== Protein levels in human CRL-1620 brain cancer cells grown in Plasmax, DMEM or EMEM ==

Human brain cancer cells of the CRL-1620 line were grown in one of three media and their proteins measured by label-free mass spectrometry. Plasmax is a physiological medium that supplies nutrients and metabolites at concentrations found in human plasma. It has less glutamine than the two commercial media and much less glucose than DMEM, and adds components they lack, such as urea, lactate, urate and trace elements like zinc and manganese. DMEM is a richer derivative of Eagle's Minimal Essential Medium (EMEM), with higher concentrations of amino acids and vitamins.

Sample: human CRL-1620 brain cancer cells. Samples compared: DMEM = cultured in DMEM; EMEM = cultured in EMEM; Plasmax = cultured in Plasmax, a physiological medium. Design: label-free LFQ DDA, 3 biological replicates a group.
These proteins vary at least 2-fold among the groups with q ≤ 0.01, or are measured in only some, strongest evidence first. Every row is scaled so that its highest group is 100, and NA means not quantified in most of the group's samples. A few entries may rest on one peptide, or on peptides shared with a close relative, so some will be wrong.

gene	name	DMEM	EMEM	Plasmax
CLCC1	Chloride channel CLIC-like protein 1	92	100	2
AKR1B1	Aldo-keto reductase family 1 member B1	9	13	100
HMGCS1	Hydroxymethylglutaryl-CoA synthase, cytoplasmic	100	13	44
FDFT1	Squalene synthase	100	10	NA
ISG15	Ubiquitin-like protein ISG15	28	13	100
STMN2	Stathmin-2	73	100	11
FABP3	Fatty acid-binding protein, heart	100	23	94
TUBA4A	Tubulin alpha-4A chain	24	27	100
PTMA	Prothymosin alpha	26	43	100
STOM	Stomatin	100	75	27
PTMS	Parathymosin	35	25	100
CTSD	Cathepsin D	100	39	23
TPM1	Tropomyosin alpha-1 chain	31	73	100
CREG1	Protein CREG1	100	31	29
HGH1	Protein HGH1 homolog	23	100	NA
QPRT	Nicotinate-nucleotide pyrophosphorylase [carboxylating]	100	36	37
TMSB10	Thymosin beta-10	30	23	100
MME	Neprilysin	100	46	24
DHCR7	7-dehydrocholesterol reductase	100	29	37
ALDH3A2	Aldehyde dehydrogenase family 3 member A2	100	32	43
FTH1	Ferritin heavy chain	100	39	35
TPP1	Tripeptidyl-peptidase 1	100	50	33
SPIRE2	Protein spire homolog 2	100	28	54
ASNS	Asparagine synthetase [glutamine-hydrolyzing]	38	100	49
FSCN1	Fascin	39	33	100
CYB5B	Cytochrome b5 type B	100	40	39
ACADVL	Very long-chain specific acyl-CoA dehydrogenase, mitochondrial	100	55	32
COL3A1	Collagen alpha-1(III) chain	100	31	51
STAT1	Signal transducer and activator of transcription 1-alpha/beta	51	35	100
ACAT2	Acetyl-CoA acetyltransferase, cytosolic	88	37	100
FADS2	Acyl-CoA 6-desaturase	100	35	43
CPA4	Carboxypeptidase A4	100	70	38
FASN	Fatty acid synthase	100	41	68
SLC3A2	Amino acid transporter heavy chain SLC3A2	44	100	39
LSS	Lanosterol synthase	100	41	41
SLC2A1	Solute carrier family 2, facilitated glucose transporter member 1	38	100	64
SLC7A5	Large neutral amino acids transporter small subunit 1	46	100	37
BCLAF1	Bcl-2-associated transcription factor 1	91	100	35
SOD2	Superoxide dismutase [Mn], mitochondrial	98	47	100
ACSF2	Medium-chain acyl-CoA ligase ACSF2, mitochondrial	100	39	66
AKAP2		42	67	100
SH3KBP1	SH3 domain-containing kinase-binding protein 1	38	55	100
ANXA8L2		42	78	100
NAP1L4	Nucleosome assembly protein 1-like 4	46	95	100
FKBP1A	Peptidyl-prolyl cis-trans isomerase FKBP1A	100	39	38
CUL4B	Cullin-4B	100	40	42
IDI1	Isopentenyl-diphosphate Delta-isomerase 1	80	45	100
TXNRD1	Thioredoxin reductase 1, cytoplasmic	39	63	100
AKAP12	A-kinase anchor protein 12	76	100	47
GAA	Lysosomal alpha-glucosidase	100	52	40
PIP4K2A	Phosphatidylinositol 5-phosphate 4-kinase type-2 alpha	49	100	40
NES	Nestin	67	41	100
CD59	CD59 glycoprotein	44	100	67
PPIL3	Peptidyl-prolyl cis-trans isomerase-like 3	45	47	100
COL8A1	Collagen alpha-1(VIII) chain	100	47	97
COX7A2	Cytochrome c oxidase subunit 7A2, mitochondrial	100	75	46
INF2	Inverted formin-2	100	93	47
TAGLN	Transgelin	44	48	100
SGSH	N-sulphoglucosamine sulphohydrolase	100	46	84
LGALS3BP	Galectin-3-binding protein	69	48	100
SFN	14-3-3 protein sigma	48	89	100
MAT2A	S-adenosylmethionine synthase isoform type-2	47	62	100
MAN2B1	Lysosomal alpha-mannosidase	100	57	50
DDR2	Discoidin domain-containing receptor 2	73	100	49
MTCH2	Mitochondrial carrier homolog 2	100	50	51
TKT	Transketolase	54	50	100

The cholesterol synthesis enzymes HMGCS1, DHCR7 and FDFT1 are highest in DMEM, and FDFT1 was not detected in Plasmax, although ACAT2 peaks in Plasmax with DMEM close behind. Asparagine synthetase (ASNS) and the amino acid transporter SLC7A5, both induced when amino acids run short, peak in EMEM. The interferon-linked proteins ISG15 and STAT1 peak in Plasmax.